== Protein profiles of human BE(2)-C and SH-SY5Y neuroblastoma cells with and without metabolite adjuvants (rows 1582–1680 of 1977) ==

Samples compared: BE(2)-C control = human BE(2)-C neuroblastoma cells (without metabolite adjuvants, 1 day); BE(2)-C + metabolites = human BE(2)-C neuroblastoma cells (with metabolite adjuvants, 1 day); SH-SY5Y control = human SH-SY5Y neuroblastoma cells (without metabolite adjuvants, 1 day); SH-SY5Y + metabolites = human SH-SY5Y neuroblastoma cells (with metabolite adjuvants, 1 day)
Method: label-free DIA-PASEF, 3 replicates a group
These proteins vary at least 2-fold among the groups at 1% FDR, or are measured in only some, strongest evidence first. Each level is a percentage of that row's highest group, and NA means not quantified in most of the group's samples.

{"gene name": "SLC27A2", "protein name": "Long-chain fatty acid transport protein 2", "BE(2)-C control": 27, "BE(2)-C + metabolites": "NA", "SH-SY5Y control": 100, "SH-SY5Y + metabolites": 86}
{"gene name": "ZNF219", "protein name": "Zinc finger protein 219", "BE(2)-C control": 53, "BE(2)-C + metabolites": 35, "SH-SY5Y control": 100, "SH-SY5Y + metabolites": 77}
{"gene name": "ZSWIM8", "protein name": "Zinc finger SWIM domain-containing protein 8", "BE(2)-C control": 48, "BE(2)-C + metabolites": 45, "SH-SY5Y control": 80, "SH-SY5Y + metabolites": 100}
{"gene name": "Mgu", "protein name": "Uroporphyrinogen-III synthase", "BE(2)-C control": 46, "BE(2)-C + metabolites": 42, "SH-SY5Y control": 100, "SH-SY5Y + metabolites": 71}
{"gene name": "MRPL23", "protein name": "Large ribosomal subunit protein uL23m", "BE(2)-C control": 98, "BE(2)-C + metabolites": 100, "SH-SY5Y control": 57, "SH-SY5Y + metabolites": 50}
{"gene name": "CENPM", "protein name": "Centromere protein M", "BE(2)-C control": 93, "BE(2)-C + metabolites": 100, "SH-SY5Y control": 46, "SH-SY5Y + metabolites": 50}
{"gene name": "PTPRU", "protein name": "Receptor-type tyrosine-protein phosphatase U", "BE(2)-C control": 87, "BE(2)-C + metabolites": 100, "SH-SY5Y control": "NA", "SH-SY5Y + metabolites": 32}
{"gene name": "PTPN2", "protein name": "Tyrosine-protein phosphatase non-receptor type 2", "BE(2)-C control": 48, "BE(2)-C + metabolites": 51, "SH-SY5Y control": 100, "SH-SY5Y + metabolites": 82}
{"gene name": "SLC25A19", "protein name": "Mitochondrial thiamine pyrophosphate carrier", "BE(2)-C control": 100, "BE(2)-C + metabolites": 85, "SH-SY5Y control": 51, "SH-SY5Y + metabolites": 46}
{"gene name": "PAX5", "protein name": "Paired box protein Pax-5", "BE(2)-C control": 84, "BE(2)-C + metabolites": 100, "SH-SY5Y control": 36, "SH-SY5Y + metabolites": 40}
{"gene name": "UNC13A", "protein name": "Protein unc-13 homolog A", "BE(2)-C control": 100, "BE(2)-C + metabolites": 99, "SH-SY5Y control": 56, "SH-SY5Y + metabolites": 40}
{"gene name": "CTIF", "protein name": "CBP80/20-dependent translation initiation factor", "BE(2)-C control": 50, "BE(2)-C + metabolites": 58, "SH-SY5Y control": 78, "SH-SY5Y + metabolites": 100}
{"gene name": "RBP1", "protein name": "Retinol-binding protein 1", "BE(2)-C control": 49, "BE(2)-C + metabolites": 56, "SH-SY5Y control": 63, "SH-SY5Y + metabolites": 100}
{"gene name": "NDUFB11", "protein name": "NADH dehydrogenase [ubiquinone] 1 beta subcomplex subunit 11, mitochondrial", "BE(2)-C control": 96, "BE(2)-C + metabolites": 100, "SH-SY5Y control": 72, "SH-SY5Y + metabolites": 38}
{"gene name": "PRKAB1", "protein name": "5'-AMP-activated protein kinase subunit beta-1", "BE(2)-C control": 54, "BE(2)-C + metabolites": 44, "SH-SY5Y control": 85, "SH-SY5Y + metabolites": 100}
{"gene name": "ZNF669", "protein name": "Zinc finger protein 669", "BE(2)-C control": 43, "BE(2)-C + metabolites": 39, "SH-SY5Y control": 83, "SH-SY5Y + metabolites": 100}
{"gene name": "STX7", "protein name": "Syntaxin-7", "BE(2)-C control": 100, "BE(2)-C + metabolites": 97, "SH-SY5Y control": 56, "SH-SY5Y + metabolites": 50}
{"gene name": "CTNNAL1", "protein name": "Alpha-catulin", "BE(2)-C control": 100, "BE(2)-C + metabolites": 95, "SH-SY5Y control": 39, "SH-SY5Y + metabolites": 53}
{"gene name": "ENO3", "protein name": "Beta-enolase", "BE(2)-C control": 48, "BE(2)-C + metabolites": 51, "SH-SY5Y control": 82, "SH-SY5Y + metabolites": 100}
{"gene name": "ZNF3", "protein name": "Zinc finger protein 3", "BE(2)-C control": 44, "BE(2)-C + metabolites": 44, "SH-SY5Y control": 100, "SH-SY5Y + metabolites": 99}
{"gene name": "METTL17", "protein name": "Ribosome assembly protein METTL17, mitochondrial", "BE(2)-C control": 100, "BE(2)-C + metabolites": 89, "SH-SY5Y control": 52, "SH-SY5Y + metabolites": 46}
{"gene name": "COL1A1", "protein name": "Collagen alpha-1(I) chain", "BE(2)-C control": 48, "BE(2)-C + metabolites": 38, "SH-SY5Y control": 74, "SH-SY5Y + metabolites": 100}
{"gene name": "STX17", "protein name": "Syntaxin-17", "BE(2)-C control": 61, "BE(2)-C + metabolites": 45, "SH-SY5Y control": 100, "SH-SY5Y + metabolites": 79}
{"gene name": "PRPF40B", "protein name": "Pre-mRNA-processing factor 40 homolog B", "BE(2)-C control": 38, "BE(2)-C + metabolites": 37, "SH-SY5Y control": 100, "SH-SY5Y + metabolites": 72}
{"gene name": "CLCN6", "protein name": "H(+)/Cl(-) exchange transporter 6", "BE(2)-C control": 40, "BE(2)-C + metabolites": 40, "SH-SY5Y control": 72, "SH-SY5Y + metabolites": 100}
{"gene name": "CDK2", "protein name": "Cyclin-dependent kinase 2", "BE(2)-C control": 50, "BE(2)-C + metabolites": 52, "SH-SY5Y control": 77, "SH-SY5Y + metabolites": 100}
{"gene name": "TMLHE", "protein name": "Trimethyllysine dioxygenase, mitochondrial", "BE(2)-C control": 100, "BE(2)-C + metabolites": 88, "SH-SY5Y control": 78, "SH-SY5Y + metabolites": 50}
{"gene name": "PHF21A", "protein name": "PHD finger protein 21A", "BE(2)-C control": 43, "BE(2)-C + metabolites": 49, "SH-SY5Y control": 100, "SH-SY5Y + metabolites": 76}
{"gene name": "TRO", "protein name": "Trophinin", "BE(2)-C control": 45, "BE(2)-C + metabolites": 52, "SH-SY5Y control": 78, "SH-SY5Y + metabolites": 100}
{"gene name": "TADA3", "protein name": "Transcriptional adapter 3", "BE(2)-C control": 43, "BE(2)-C + metabolites": 72, "SH-SY5Y control": 99, "SH-SY5Y + metabolites": 100}
{"gene name": "DCAF1", "protein name": "DDB1- and CUL4-associated factor 1", "BE(2)-C control": 48, "BE(2)-C + metabolites": 56, "SH-SY5Y control": 100, "SH-SY5Y + metabolites": 92}
{"gene name": "C1orf122", "protein name": "Uncharacterized protein C1orf122", "BE(2)-C control": 42, "BE(2)-C + metabolites": 50, "SH-SY5Y control": 100, "SH-SY5Y + metabolites": 89}
{"gene name": "GALNT14", "protein name": "Polypeptide N-acetylgalactosaminyltransferase 14", "BE(2)-C control": 92, "BE(2)-C + metabolites": 100, "SH-SY5Y control": 40, "SH-SY5Y + metabolites": 48}
{"gene name": "ZNF24", "protein name": "Zinc finger protein 24", "BE(2)-C control": 51, "BE(2)-C + metabolites": 50, "SH-SY5Y control": 100, "SH-SY5Y + metabolites": 92}
{"gene name": "DAPK3", "protein name": "Death-associated protein kinase 3", "BE(2)-C control": 44, "BE(2)-C + metabolites": 27, "SH-SY5Y control": 68, "SH-SY5Y + metabolites": 100}
{"gene name": "RIMBP2", "protein name": "RIMS-binding protein 2", "BE(2)-C control": 94, "BE(2)-C + metabolites": 100, "SH-SY5Y control": 47, "SH-SY5Y + metabolites": 67}
{"gene name": "AGPAT2", "protein name": "1-acyl-sn-glycerol-3-phosphate acyltransferase beta", "BE(2)-C control": 44, "BE(2)-C + metabolites": 50, "SH-SY5Y control": 100, "SH-SY5Y + metabolites": 92}
{"gene name": "ZFP62", "protein name": "Zinc finger protein 62 homolog", "BE(2)-C control": 50, "BE(2)-C + metabolites": 36, "SH-SY5Y control": 100, "SH-SY5Y + metabolites": 71}
{"gene name": "EIF4A2", "protein name": "Eukaryotic initiation factor 4A-II", "BE(2)-C control": 80, "BE(2)-C + metabolites": 100, "SH-SY5Y control": 47, "SH-SY5Y + metabolites": 68}
{"gene name": "SLC20A2", "protein name": "Sodium-dependent phosphate transporter 2", "BE(2)-C control": 96, "BE(2)-C + metabolites": 100, "SH-SY5Y control": 45, "SH-SY5Y + metabolites": 62}
{"gene name": "ARID4B", "protein name": "AT-rich interactive domain-containing protein 4B", "BE(2)-C control": 48, "BE(2)-C + metabolites": 47, "SH-SY5Y control": 100, "SH-SY5Y + metabolites": 95}
{"gene name": "SDHD", "protein name": "Succinate dehydrogenase [ubiquinone] cytochrome b small subunit, mitochondrial", "BE(2)-C control": 100, "BE(2)-C + metabolites": 90, "SH-SY5Y control": 46, "SH-SY5Y + metabolites": 50}
{"gene name": "PITPNC1", "protein name": "Cytoplasmic phosphatidylinositol transfer protein 1", "BE(2)-C control": 49, "BE(2)-C + metabolites": 49, "SH-SY5Y control": 97, "SH-SY5Y + metabolites": 100}
{"gene name": "LIX1L", "protein name": "LIX1-like protein", "BE(2)-C control": 46, "BE(2)-C + metabolites": 58, "SH-SY5Y control": 100, "SH-SY5Y + metabolites": 97}
{"gene name": "METAP1D", "protein name": "Methionine aminopeptidase 1D, mitochondrial", "BE(2)-C control": 100, "BE(2)-C + metabolites": 90, "SH-SY5Y control": 44, "SH-SY5Y + metabolites": 49}
{"gene name": "H1-0", "protein name": "Histone H1.0", "BE(2)-C control": 54, "BE(2)-C + metabolites": 46, "SH-SY5Y control": 100, "SH-SY5Y + metabolites": 53}
{"gene name": "FCHO2", "protein name": "F-BAR domain only protein 2", "BE(2)-C control": 36, "BE(2)-C + metabolites": 29, "SH-SY5Y control": 100, "SH-SY5Y + metabolites": 98}
{"gene name": "GEMIN2", "protein name": "Gem-associated protein 2", "BE(2)-C control": 85, "BE(2)-C + metabolites": 100, "SH-SY5Y control": 66, "SH-SY5Y + metabolites": 49}
{"gene name": "NR2C2", "protein name": "Nuclear receptor subfamily 2 group C member 2", "BE(2)-C control": 46, "BE(2)-C + metabolites": 46, "SH-SY5Y control": 92, "SH-SY5Y + metabolites": 100}
{"gene name": "TAF10", "protein name": "Transcription initiation factor TFIID subunit 10", "BE(2)-C control": 42, "BE(2)-C + metabolites": 39, "SH-SY5Y control": 100, "SH-SY5Y + metabolites": 31}
{"gene name": "PDSS2", "protein name": "All trans-polyprenyl-diphosphate synthase PDSS2", "BE(2)-C control": 100, "BE(2)-C + metabolites": 85, "SH-SY5Y control": 60, "SH-SY5Y + metabolites": 47}
{"gene name": "B3GNT2", "protein name": "N-acetyllactosaminide beta-1,3-N-acetylglucosaminyltransferase 2", "BE(2)-C control": 83, "BE(2)-C + metabolites": 100, "SH-SY5Y control": 39, "SH-SY5Y + metabolites": 38}
{"gene name": "ZFAND5", "protein name": "AN1-type zinc finger protein 5", "BE(2)-C control": 66, "BE(2)-C + metabolites": 100, "SH-SY5Y control": 26, "SH-SY5Y + metabolites": 32}
{"gene name": "PRKRIP1", "protein name": "PRKR-interacting protein 1", "BE(2)-C control": 43, "BE(2)-C + metabolites": 40, "SH-SY5Y control": 100, "SH-SY5Y + metabolites": 72}
{"gene name": "C4A", "protein name": "Complement C4-A", "BE(2)-C control": 58, "BE(2)-C + metabolites": 46, "SH-SY5Y control": 40, "SH-SY5Y + metabolites": 100}
{"gene name": "MARCHF6", "protein name": "E3 ubiquitin-protein ligase MARCHF6", "BE(2)-C control": 100, "BE(2)-C + metabolites": 98, "SH-SY5Y control": 49, "SH-SY5Y + metabolites": 87}
{"gene name": "HSPG2", "protein name": "Basement membrane-specific heparan sulfate proteoglycan core protein", "BE(2)-C control": 34, "BE(2)-C + metabolites": 30, "SH-SY5Y control": 74, "SH-SY5Y + metabolites": 100}
{"gene name": "UNC119", "protein name": "Protein unc-119 homolog A", "BE(2)-C control": 54, "BE(2)-C + metabolites": 40, "SH-SY5Y control": 100, "SH-SY5Y + metabolites": 98}
{"gene name": "KCNH2", "protein name": "Voltage-gated inwardly rectifying potassium channel KCNH2", "BE(2)-C control": 97, "BE(2)-C + metabolites": 100, "SH-SY5Y control": 40, "SH-SY5Y + metabolites": 83}
{"gene name": "CASD1", "protein name": "N-acetylneuraminate (7)9-O-acetyltransferase", "BE(2)-C control": "NA", "BE(2)-C + metabolites": 29, "SH-SY5Y control": 100, "SH-SY5Y + metabolites": 73}
{"gene name": "AURKA", "protein name": "Aurora kinase A", "BE(2)-C control": 90, "BE(2)-C + metabolites": 100, "SH-SY5Y control": 48, "SH-SY5Y + metabolites": 63}
{"gene name": "COX16", "protein name": "Cytochrome c oxidase assembly protein COX16 homolog, mitochondrial", "BE(2)-C control": 100, "BE(2)-C + metabolites": 96, "SH-SY5Y control": 41, "SH-SY5Y + metabolites": 66}
{"gene name": "KIAA1143", "protein name": "Uncharacterized protein KIAA1143", "BE(2)-C control": 46, "BE(2)-C + metabolites": 55, "SH-SY5Y control": 98, "SH-SY5Y + metabolites": 100}
{"gene name": "NXT2", "protein name": "NTF2-related export protein 2", "BE(2)-C control": 50, "BE(2)-C + metabolites": 46, "SH-SY5Y control": 100, "SH-SY5Y + metabolites": 85}
{"gene name": "CLN6", "protein name": "Ceroid-lipofuscinosis neuronal protein 6", "BE(2)-C control": 100, "BE(2)-C + metabolites": 61, "SH-SY5Y control": 49, "SH-SY5Y + metabolites": 25}
{"gene name": "ENTPD6", "protein name": "Ectonucleoside triphosphate diphosphohydrolase 6", "BE(2)-C control": 100, "BE(2)-C + metabolites": 71, "SH-SY5Y control": 24, "SH-SY5Y + metabolites": 44}
{"gene name": "C1orf21", "protein name": "Uncharacterized protein C1orf21", "BE(2)-C control": 53, "BE(2)-C + metabolites": 24, "SH-SY5Y control": 82, "SH-SY5Y + metabolites": 100}
{"gene name": "IMPACT", "protein name": "Protein IMPACT", "BE(2)-C control": 54, "BE(2)-C + metabolites": 47, "SH-SY5Y control": 100, "SH-SY5Y + metabolites": 100}
{"gene name": "TTC9", "protein name": "Tetratricopeptide repeat protein 9A", "BE(2)-C control": 34, "BE(2)-C + metabolites": 34, "SH-SY5Y control": 66, "SH-SY5Y + metabolites": 100}
{"gene name": "SGO1", "protein name": "Shugoshin 1", "BE(2)-C control": 34, "BE(2)-C + metabolites": 32, "SH-SY5Y control": 54, "SH-SY5Y + metabolites": 100}
{"gene name": "ZNF770", "protein name": "Zinc finger protein 770", "BE(2)-C control": 67, "BE(2)-C + metabolites": 100, "SH-SY5Y control": 40, "SH-SY5Y + metabolites": 42}
{"gene name": "TP53", "protein name": "Cellular tumor antigen p53", "BE(2)-C control": 100, "BE(2)-C + metabolites": 97, "SH-SY5Y control": 34, "SH-SY5Y + metabolites": 54}
{"gene name": "ZHX1", "protein name": "Zinc fingers and homeoboxes protein 1", "BE(2)-C control": 83, "BE(2)-C + metabolites": 100, "SH-SY5Y control": 44, "SH-SY5Y + metabolites": 49}
{"gene name": "MAF1", "protein name": "Repressor of RNA polymerase III transcription MAF1 homolog", "BE(2)-C control": "NA", "BE(2)-C + metabolites": 30, "SH-SY5Y control": 95, "SH-SY5Y + metabolites": 100}
{"gene name": "GATA3", "protein name": "Trans-acting T-cell-specific transcription factor GATA-3", "BE(2)-C control": 48, "BE(2)-C + metabolites": 54, "SH-SY5Y control": 97, "SH-SY5Y + metabolites": 100}
{"gene name": "ENOPH1", "protein name": "Enolase-phosphatase E1", "BE(2)-C control": 83, "BE(2)-C + metabolites": 100, "SH-SY5Y control": 52, "SH-SY5Y + metabolites": 50}
{"gene name": "SGF29", "protein name": "SAGA-associated factor 29", "BE(2)-C control": 55, "BE(2)-C + metabolites": 49, "SH-SY5Y control": 84, "SH-SY5Y + metabolites": 100}
{"gene name": "C9orf72", "protein name": "Guanine nucleotide exchange factor C9orf72", "BE(2)-C control": 48, "BE(2)-C + metabolites": 53, "SH-SY5Y control": 89, "SH-SY5Y + metabolites": 100}
{"gene name": "DYNLRB1", "protein name": "Dynein light chain roadblock-type 1", "BE(2)-C control": 50, "BE(2)-C + metabolites": 45, "SH-SY5Y control": 100, "SH-SY5Y + metabolites": 56}
{"gene name": "ZFX", "protein name": "Zinc finger X-chromosomal protein", "BE(2)-C control": 45, "BE(2)-C + metabolites": 38, "SH-SY5Y control": 100, "SH-SY5Y + metabolites": 86}
{"gene name": "SFRP1", "protein name": "Secreted frizzled-related protein 1", "BE(2)-C control": 100, "BE(2)-C + metabolites": 92, "SH-SY5Y control": 36, "SH-SY5Y + metabolites": 86}
{"gene name": "DFFB", "protein name": "DNA fragmentation factor subunit beta", "BE(2)-C control": 44, "BE(2)-C + metabolites": 43, "SH-SY5Y control": 81, "SH-SY5Y + metabolites": 100}
{"gene name": "NRBP2", "protein name": "Nuclear receptor-binding protein 2", "BE(2)-C control": 48, "BE(2)-C + metabolites": 28, "SH-SY5Y control": 85, "SH-SY5Y + metabolites": 100}
{"gene name": "UBXN8", "protein name": "UBX domain-containing protein 8", "BE(2)-C control": 100, "BE(2)-C + metabolites": 83, "SH-SY5Y control": 42, "SH-SY5Y + metabolites": 46}
{"gene name": "GATC", "protein name": "Glutamyl-tRNA(Gln) amidotransferase subunit C, mitochondrial", "BE(2)-C control": 100, "BE(2)-C + metabolites": 87, "SH-SY5Y control": 83, "SH-SY5Y + metabolites": 38}
{"gene name": "CHN1", "protein name": "N-chimaerin", "BE(2)-C control": 49, "BE(2)-C + metabolites": 48, "SH-SY5Y control": 100, "SH-SY5Y + metabolites": 80}
{"gene name": "ZCCHC9", "protein name": "Zinc finger CCHC domain-containing protein 9", "BE(2)-C control": 50, "BE(2)-C + metabolites": 47, "SH-SY5Y control": 100, "SH-SY5Y + metabolites": 54}
{"gene name": "MEF2D", "protein name": "Myocyte-specific enhancer factor 2D", "BE(2)-C control": 49, "BE(2)-C + metabolites": 54, "SH-SY5Y control": 70, "SH-SY5Y + metabolites": 100}
{"gene name": "LIMK2", "protein name": "LIM domain kinase 2", "BE(2)-C control": 44, "BE(2)-C + metabolites": 44, "SH-SY5Y control": 72, "SH-SY5Y + metabolites": 100}
{"gene name": "BANF1", "protein name": "Barrier-to-autointegration factor", "BE(2)-C control": 67, "BE(2)-C + metabolites": 67, "SH-SY5Y control": 100, "SH-SY5Y + metabolites": 40}
{"gene name": "DAPK1", "protein name": "Death-associated protein kinase 1", "BE(2)-C control": 95, "BE(2)-C + metabolites": 100, "SH-SY5Y control": 40, "SH-SY5Y + metabolites": 54}
{"gene name": "CEP120", "protein name": "Centrosomal protein of 120 kDa", "BE(2)-C control": 100, "BE(2)-C + metabolites": 36, "SH-SY5Y control": 78, "SH-SY5Y + metabolites": 85}
{"gene name": "RNF31", "protein name": "E3 ubiquitin-protein ligase RNF31", "BE(2)-C control": 47, "BE(2)-C + metabolites": 49, "SH-SY5Y control": 90, "SH-SY5Y + metabolites": 100}
{"gene name": "HEXIM1", "protein name": "Protein HEXIM1", "BE(2)-C control": 48, "BE(2)-C + metabolites": 45, "SH-SY5Y control": 88, "SH-SY5Y + metabolites": 100}
{"gene name": "OFD1", "protein name": "Centriole and centriolar satellite protein OFD1", "BE(2)-C control": 27, "BE(2)-C + metabolites": 39, "SH-SY5Y control": 100, "SH-SY5Y + metabolites": 84}
{"gene name": "DDT", "protein name": "D-dopachrome decarboxylase", "BE(2)-C control": 99, "BE(2)-C + metabolites": 100, "SH-SY5Y control": 65, "SH-SY5Y + metabolites": 50}
{"gene name": "LIMD2", "protein name": "LIM domain-containing protein 2", "BE(2)-C control": 57, "BE(2)-C + metabolites": 46, "SH-SY5Y control": 64, "SH-SY5Y + metabolites": 100}
{"gene name": "PHKA2", "protein name": "Phosphorylase b kinase regulatory subunit alpha, liver isoform", "BE(2)-C control": 48, "BE(2)-C + metabolites": 43, "SH-SY5Y control": 100, "SH-SY5Y + metabolites": 95}
{"gene name": "STX4", "protein name": "Syntaxin-4", "BE(2)-C control": 53, "BE(2)-C + metabolites": 48, "SH-SY5Y control": 92, "SH-SY5Y + metabolites": 100}